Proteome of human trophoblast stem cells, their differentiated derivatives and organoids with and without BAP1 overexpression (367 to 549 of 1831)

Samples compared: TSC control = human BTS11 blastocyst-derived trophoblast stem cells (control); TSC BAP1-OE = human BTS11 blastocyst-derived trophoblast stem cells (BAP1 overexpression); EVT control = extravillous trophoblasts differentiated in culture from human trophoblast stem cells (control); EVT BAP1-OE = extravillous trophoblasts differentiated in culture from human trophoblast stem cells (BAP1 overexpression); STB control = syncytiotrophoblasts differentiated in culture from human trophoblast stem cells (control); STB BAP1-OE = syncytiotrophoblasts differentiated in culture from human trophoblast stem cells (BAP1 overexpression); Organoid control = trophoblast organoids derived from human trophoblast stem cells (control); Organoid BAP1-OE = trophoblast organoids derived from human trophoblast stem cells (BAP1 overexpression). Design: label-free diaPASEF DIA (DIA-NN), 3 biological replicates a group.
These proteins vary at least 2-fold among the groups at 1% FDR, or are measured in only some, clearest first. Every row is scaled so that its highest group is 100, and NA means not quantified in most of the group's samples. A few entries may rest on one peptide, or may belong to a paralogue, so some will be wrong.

gene	accession	name	TSC control	TSC BAP1-OE	EVT control	EVT BAP1-OE	STB control	STB BAP1-OE	Organoid control	Organoid BAP1-OE
FKBP2	P26885	Peptidyl-prolyl cis-trans isomerase FKBP2	30	25	51	48	100	52	49	48
ACTA2/ACTG2/ACTC1/…	P62736	Actin, aortic smooth muscle	55	69	68	72	82	100	39	18
PLBD2	Q8NHP8	Putative phospholipase B-like 2	95	100	48	57	49	61	42	30
SLC38A3	Q99624	Sodium-coupled neutral amino acid transporter 3	NA	NA	49	31	100	59	NA	NA
CD151	P48509	CD151 antigen	40	33	90	100	56	78	77	74
MCCC1	Q96RQ3	Methylcrotonoyl-CoA carboxylase subunit alpha, mitochondrial	68	100	76	74	54	61	28	30
PGM2	Q96G03	Phosphopentomutase	45	40	100	93	95	70	59	64
ACLY	P53396	ATP-citrate synthase	50	47	89	78	100	100	49	37
NANS	Q9NR45	N-acetylneuraminate-9-phosphate synthase	44	35	73	60	100	69	47	49
LCMT1	Q9UIC8	Leucine carboxyl methyltransferase 1	68	66	40	52	37	54	71	100
FLT1	P17948	Vascular endothelial growth factor receptor 1	NA	NA	27	17	NA	NA	67	100
MXRA8	Q9BRK3	Matrix remodeling-associated protein 8	32	25	100	76	76	82	71	72
SAMHD1	Q9Y3Z3	Deoxynucleoside triphosphate triphosphohydrolase SAMHD1	95	100	23	39	27	28	20	52
PTPRF	P10586	Receptor-type tyrosine-protein phosphatase F	36	36	88	83	100	78	51	53
ITGA6	P23229	Integrin alpha-6	37	36	91	100	45	62	71	56
SPCS3	P61009	Signal peptidase complex subunit 3	40	38	80	58	100	72	66	56
QSOX1	O00391	Sulfhydryl oxidase 1	31	25	74	58	100	86	46	39
ANK1	P16157	Ankyrin-1	100	85	18	23	36	NA	26	37
ALDH6A1	Q02252	Methylmalonate-semialdehyde/malonate-semialdehyde dehydrogenase [acylating], mitochondrial	62	57	100	84	38	50	45	30
TUBB2A	Q13885	Tubulin beta-2A chain	43	58	29	61	23	56	75	100
FBLN1	P23142	Fibulin-1	31	24	90	100	54	43	49	55
SIDT2	Q8NBJ9	SID1 transmembrane family member 2	21	NA	100	87	84	43	32	21
ADGRE5	P48960	Adhesion G protein-coupled receptor E5	28	36	80	88	88	70	100	94
TPBG	Q13641	Trophoblast glycoprotein	30	31	70	55	60	54	77	100
S100A4	P26447	Protein S100-A4	79	77	44	100	30	28	87	70
FEN1	P39748	Flap endonuclease 1	100	87	49	33	74	45	63	51
TUSC3	Q13454	Dolichyl-diphosphooligosaccharide--protein glycosyltransferase subunit TUSC3	40	35	78	54	100	78	71	45
ZNF706	Q9Y5V0	Zinc finger protein 706	31	25	57	69	NA	NA	100	92
MAGEA4	P43358	Melanoma-associated antigen 4	23	100	13	17	17	79	20	32
FSD1	Q9BTV5	Fibronectin type III and SPRY domain-containing protein 1	100	88	35	27	48	44	NA	NA
CSRP1	P21291	Cysteine and glycine-rich protein 1	26	36	41	52	60	100	46	48
CDKN1C	P49918	Cyclin-dependent kinase inhibitor 1C	100	51	50	47	58	52	30	15
CLPTM1L	Q96KA5	Lipid scramblase CLPTM1L	37	36	75	63	100	73	44	39
ERAP1	Q9NZ08	Endoplasmic reticulum aminopeptidase 1	30	NA	100	93	NA	45	39	70
FAM83F	Q8NEG4	Protein FAM83F	NA	NA	34	26	100	59	36	32
SLC12A2	P55011	Solute carrier family 12 member 2	83	100	29	40	34	37	70	54
RABAC1	Q9UI14	Prenylated Rab acceptor protein 1	24	23	63	48	81	47	77	100
FAM83B	Q5T0W9	Protein FAM83B	29	30	36	50	41	56	73	100
PRRC1	Q96M27	Protein PRRC1	44	35	74	68	100	71	63	56
SUSD2	Q9UGT4	Sushi domain-containing protein 2	51	30	93	88	100	99	89	50
P4HA1	P13674	Prolyl 4-hydroxylase subunit alpha-1	47	45	70	66	28	44	100	85
TMEM63A	O94886	Mechanosensitive cation channel TMEM63A	42	40	98	98	100	74	82	91
MIPEP	Q99797	Mitochondrial intermediate peptidase	100	98	40	42	51	43	47	44
SLC38A1	Q9H2H9	Sodium-coupled neutral amino acid symporter 1	48	60	73	48	100	92	46	27
ACADVL	P49748	Very long-chain specific acyl-CoA dehydrogenase, mitochondrial	34	36	73	89	61	58	68	100
PDLIM3	Q53GG5	PDZ and LIM domain protein 3	NA	NA	12	16	43	100	39	50
SH3PXD2B	A1X283	SH3 and PX domain-containing protein 2B	100	91	56	47	34	47	51	61
PODXL	O00592	Podocalyxin	76	100	25	28	35	82	45	47
SSR4	P51571	Translocon-associated protein subunit delta	39	36	72	55	100	62	53	48
ATP2B1/ATP2B4/ATP2B2/…	P20020	Plasma membrane calcium-transporting ATPase 1	42	42	78	83	100	82	83	87
UBLCP1	Q8WVY7	Ubiquitin-like domain-containing CTD phosphatase 1	86	100	51	62	42	54	36	39
SSR3	Q9UNL2	Translocon-associated protein subunit gamma	32	30	64	44	100	55	56	48
JAM3	Q9BX67	Junctional adhesion molecule C	44	47	100	65	39	37	45	27
INHA	P05111	Inhibin alpha chain	NA	NA	34	25	100	35	21	12
ANXA4	P09525	Annexin A4	28	31	70	59	23	26	65	100
SRSF9	Q13242	Serine/arginine-rich splicing factor 9	94	100	13	17	14	21	50	57
KPNA2	P52292	Importin subunit alpha-1	96	100	45	39	39	53	41	36
UAP1	Q16222	UDP-N-acetylhexosamine pyrophosphorylase	50	51	86	79	100	100	43	36
PBXIP1	Q96AQ6	Pre-B-cell leukemia transcription factor-interacting protein 1	33	36	100	97	69	72	47	42
ISCA1	Q9BUE6	Iron-sulfur cluster assembly 1 homolog, mitochondrial	45	46	64	63	100	58	28	25
ISYNA1	Q9NPH2	Inositol-3-phosphate synthase 1	34	43	92	100	54	68	74	50
CALB2	P22676	Calretinin	46	21	NA	NA	78	100	NA	NA
GLDC	P23378	Glycine dehydrogenase (decarboxylating), mitochondrial	66	63	96	85	82	100	51	34
MOGS	Q13724	Mannosyl-oligosaccharide glucosidase	43	41	88	73	100	81	68	64
SLC25A3	Q00325	Solute carrier family 25 member 3	50	43	98	88	40	48	78	100
CCNDBP1	O95273	Cyclin-D1-binding protein 1	21	NA	56	58	46	100	42	41
GSTM3/GSTM2/GSTM5	P21266	Glutathione S-transferase Mu 3	51	44	88	100	41	36	56	45
ALDH1B1	P30837	Aldehyde dehydrogenase X, mitochondrial	44	51	100	100	NA	31	50	33
PRDX5	P30044	Peroxiredoxin-5, mitochondrial	48	41	75	86	52	47	84	100
MGST2	Q99735	Microsomal glutathione S-transferase 2	27	31	46	57	45	45	59	100
MTHFD1	P11586	C-1-tetrahydrofolate synthase, cytoplasmic	100	48	42	40	42	22	49	44
QPRT	Q15274	Nicotinate-nucleotide pyrophosphorylase [carboxylating]	43	35	95	100	74	75	75	80
AGPAT5	Q9NUQ2	1-acyl-sn-glycerol-3-phosphate acyltransferase epsilon	100	96	33	29	69	40	96	76
PGM1	P36871	Phosphoglucomutase-1	84	78	51	51	39	47	95	100
GNS	P15586	N-acetylglucosamine-6-sulfatase	47	40	74	83	100	79	47	48
GOSR1	O95249	Golgi SNAP receptor complex member 1	36	45	78	67	100	74	55	46
STAT5A/STAT5B	P42229	Signal transducer and activator of transcription 5A	30	44	76	77	100	80	46	60
ORMDL2/ORMDL3/ORMDL1	Q53FV1	ORM1-like protein 2	46	53	63	67	100	69	32	30
SCARB2	Q14108	Lysosome membrane protein 2	34	35	100	79	64	51	31	41
AACS	Q86V21	Acetoacetyl-CoA synthetase	100	89	60	66	49	59	41	38
SYNJ1	O43426	Synaptojanin-1	32	42	82	76	100	84	53	45
ITGAV	P06756	Integrin alpha-V	38	40	87	100	60	92	58	60
GLUD1/GLUD2	P00367	Glutamate dehydrogenase 1, mitochondrial	45	40	100	88	44	50	58	64
SLC25A16	P16260	Solute carrier family 25 member 16	33	NA	100	81	83	79	42	29
SEC31A	O94979	Protein transport protein Sec31A	45	46	84	77	100	87	58	55
ABCF2	Q9UG63	ATP-binding cassette sub-family F member 2	97	100	59	50	56	53	46	37
MTHFD1L	Q6UB35	Monofunctional C1-tetrahydrofolate synthase, mitochondrial	48	51	58	55	100	88	42	44
TAP1	Q03518	Antigen peptide transporter 1	NA	NA	99	100	34	54	35	87
SDC4	P31431	Syndecan-4	25	25	56	47	40	53	100	87
BASP1	P80723	Brain acid soluble protein 1	23	30	63	50	100	67	67	70
IGSF3	O75054	Immunoglobulin superfamily member 3	29	NA	100	99	63	69	59	52
PARP1	P09874	Poly [ADP-ribose] polymerase 1	100	79	44	47	35	39	75	64
SLC7A2	P52569	Cationic amino acid transporter 2	55	41	77	70	100	99	28	NA
CRIP1	P50238	Cysteine-rich protein 1	37	52	73	99	100	83	43	23
EZR	P15311	Ezrin	44	41	83	87	100	78	66	69
STMN2	Q93045	Stathmin-2	90	100	57	60	27	29	38	27
PTOV1	Q86YD1	Prostate tumor-overexpressed gene 1 protein	100	78	25	27	25	NA	47	34
PPP2R1B	P30154	Serine/threonine-protein phosphatase 2A 65 kDa regulatory subunit A beta isoform	100	100	41	46	50	67	51	53
TACSTD2	P09758	Tumor-associated calcium signal transducer 2	35	37	61	60	54	74	73	100
UBL5	Q9BZL1	Ubiquitin-like protein 5	100	100	47	49	31	47	42	48
ACADSB	P45954	Short/branched chain specific acyl-CoA dehydrogenase, mitochondrial	100	95	100	96	63	65	56	33
EEA1	Q15075	Early endosome antigen 1	43	39	95	100	74	68	75	73
TMED1	Q13445	Transmembrane emp24 domain-containing protein 1	39	31	94	84	91	78	89	100
ATP6V0C	P27449	V-type proton ATPase 16 kDa proteolipid subunit c	34	25	49	42	65	33	94	100
STAT3	P40763	Signal transducer and activator of transcription 3	59	67	48	65	35	53	75	100
AP1G2	O75843	AP-1 complex subunit gamma-like 2	50	49	81	100	38	58	56	57
GLS	O94925	Glutaminase kidney isoform, mitochondrial	67	77	97	100	63	83	33	34
LAMC2	Q13753	Laminin subunit gamma-2	22	30	41	53	NA	55	56	100
SKP2	Q13309	S-phase kinase-associated protein 2	100	94	73	74	52	72	47	36
ABHD16A	O95870	Phosphatidylserine lipase ABHD16A	50	37	75	91	97	97	87	100
ARRB1	P49407	Beta-arrestin-1	66	74	34	46	36	53	84	100
LYN	P07948	Tyrosine-protein kinase Lyn	33	30	64	55	100	52	62	40
RBMX/RBMXL1	P38159	RNA-binding motif protein, X chromosome	100	98	21	23	20	22	66	65
LAD1	O00515	Ladinin-1	36	38	28	29	46	41	63	100
PCBD1	P61457	Pterin-4-alpha-carbinolamine dehydratase	28	35	60	77	55	100	41	60
TLE5	Q08117	TLE family member 5	25	NA	72	55	100	NA	40	37
S100A11	P31949	Protein S100-A11	35	37	66	69	42	55	83	100
GGPS1	O95749	Geranylgeranyl pyrophosphate synthase	34	45	82	90	100	80	63	73
DERL3/DERL2	Q96Q80	Derlin-3	31	31	68	50	100	59	40	38
ESYT2	A0FGR8	Extended synaptotagmin-2	49	44	87	91	85	78	97	100
CANT1	Q8WVQ1	Soluble calcium-activated nucleotidase 1	41	38	72	66	95	81	86	100
NAGK	Q9UJ70	N-acetyl-D-glucosamine kinase	45	43	98	100	63	72	82	97
MICALL2	Q8IY33	MICAL-like protein 2	25	NA	62	59	100	52	46	32
GBP2	P32456	Guanylate-binding protein 2	25	NA	69	58	NA	NA	69	100
ITGA3	P26006	Integrin alpha-3	39	51	65	100	33	62	60	63
RAB5B	P61020	Ras-related protein Rab-5B	43	45	86	93	89	80	88	100
GEMIN5	Q8TEQ6	Gem-associated protein 5	100	92	43	40	49	45	56	43
RIGI	O95786	Antiviral innate immune response receptor RIG-I	28	39	59	59	NA	22	23	100
PLS1	Q14651	Plastin-1	100	96	66	78	34	47	65	67
SEC22B	O75396	Vesicle-trafficking protein SEC22b	47	49	64	53	100	65	41	39
RAP2C	Q9Y3L5	Ras-related protein Rap-2c	29	29	100	79	72	75	38	46
MAPKAPK2/PRKX/MAPKAPK3/…	P49137	MAP kinase-activated protein kinase 2	69	100	41	61	NA	50	37	49
RER1	O15258	Protein RER1	43	42	82	73	100	73	73	69
AGRN	O00468	Agrin	71	70	44	65	30	44	100	76
IDH2	P48735	Isocitrate dehydrogenase [NADP], mitochondrial	53	36	100	95	51	51	54	50
LMNB2	Q03252	Lamin-B2	100	62	59	50	46	25	83	81
IGSF8	Q969P0	Immunoglobulin superfamily member 8	NA	NA	81	53	100	60	27	25
NCAPD2	Q15021	Condensin complex subunit 1	100	97	44	38	41	58	54	51
GRWD1	Q9BQ67	Glutamate-rich WD repeat-containing protein 1	88	100	33	34	53	55	48	48
PBK	Q96KB5	Lymphokine-activated killer T-cell-originated protein kinase	99	100	NA	30	NA	NA	44	42
CAPN1	P07384	Calpain-1 catalytic subunit	52	38	90	100	54	49	80	91
MLF2	Q15773	Myeloid leukemia factor 2	100	89	32	40	54	47	56	55
TK1	P04183	Thymidine kinase, cytosolic	100	100	38	27	NA	90	74	76
GM2A	P17900	Ganglioside GM2 activator	46	36	94	100	90	48	45	37
CERCAM	Q5T4B2	Inactive glycosyltransferase 25 family member 3	47	52	76	100	NA	59	NA	21
YAP1	P46937	Transcriptional coactivator YAP1	72	76	32	40	40	63	100	94
TLE3	Q04726	Transducin-like enhancer protein 3	37	38	91	69	100	85	45	48
PTER	Q96BW5	N-acetyltaurine hydrolase	59	58	70	78	37	43	86	100
CTPS1	P17812	CTP synthase 1	36	39	31	37	60	100	41	44
LAMB3	Q13751	Laminin subunit beta-3	25	33	19	43	22	51	54	100
H1-0	P07305	Histone H1.0	45	40	67	51	45	27	85	100
MYH7B/MYH3/MYH1/…	A7E2Y1	Myosin-7B	58	64	69	87	20	41	64	100
MAD2L1	Q13257	Mitotic spindle assembly checkpoint protein MAD2A	86	100	46	42	37	54	63	55
PPME1	Q9Y570	Protein phosphatase methylesterase 1	69	60	93	100	39	48	42	39
SRM	P19623	Spermidine synthase	76	65	65	61	100	76	49	36
SNX8	Q9Y5X2	Sorting nexin-8	43	37	57	50	100	71	65	78
RRM1	P23921	Ribonucleoside-diphosphate reductase large subunit	100	98	49	42	56	53	63	47
SPG21	Q9NZD8	Maspardin	62	69	72	75	100	89	41	34
LMAN1	P49257	Protein ERGIC-53	39	36	82	65	100	61	64	54
ESD	P10768	S-formylglutathione hydrolase	87	91	57	66	44	61	83	100
AK3	Q9UIJ7	GTP:AMP phosphotransferase AK3, mitochondrial	51	37	100	94	88	50	60	57
OPLAH	O14841	5-oxoprolinase	36	44	100	98	56	66	61	64
CARHSP1	Q9Y2V2	Calcium-regulated heat-stable protein 1	63	79	39	46	32	45	71	100
PSMG2	Q969U7	Proteasome assembly chaperone 2	65	100	48	45	35	67	46	48
PLP2	Q04941	Proteolipid protein 2	63	75	37	41	73	71	74	100
COLEC12	Q5KU26	Collectin-12	84	100	49	42	57	49	82	74
DYNLT3	P51808	Dynein light chain Tctex-type 3	45	20	50	60	NA	100	76	91
UGP2	Q16851	UTP--glucose-1-phosphate uridylyltransferase	46	47	91	100	60	76	74	87
P2RX4	Q99571	P2X purinoceptor 4	54	39	92	100	53	56	84	70
ITCH	Q96J02	E3 ubiquitin-protein ligase Itchy homolog	53	37	50	58	85	85	85	100
HECTD1	Q9ULT8	E3 ubiquitin-protein ligase HECTD1	39	47	59	59	100	83	44	41
PDIA6	Q15084	Protein disulfide-isomerase A6	44	40	92	74	100	78	57	47
VCP	P55072	Transitional endoplasmic reticulum ATPase	49	49	84	85	100	88	69	66
IDH1/IDH2	O75874	Isocitrate dehydrogenase [NADP] cytoplasmic	61	50	88	100	43	54	43	42
SCAMP3	O14828	Secretory carrier-associated membrane protein 3	32	25	54	47	100	49	42	36
TXNRD1	Q16881	Thioredoxin reductase 1, cytoplasmic	80	86	100	93	94	90	43	51
KCTD12	Q96CX2	BTB/POZ domain-containing protein KCTD12	37	42	100	65	43	55	29	25
SLC25A15	Q9Y619	Mitochondrial ornithine transporter 1	NA	NA	100	70	16	NA	10	NA
MSH2	P43246	DNA mismatch repair protein Msh2	100	83	35	39	31	33	54	47
ADSL	P30566	Adenylosuccinate lyase	88	100	53	55	46	46	50	48
ABHD12	Q8N2K0	Lysophosphatidylserine lipase ABHD12	48	43	92	100	87	84	88	97
MAN2B1	O00754	Lysosomal alpha-mannosidase	52	52	85	100	56	68	42	49
SFN	P31947	14-3-3 protein sigma	74	78	32	43	32	49	92	100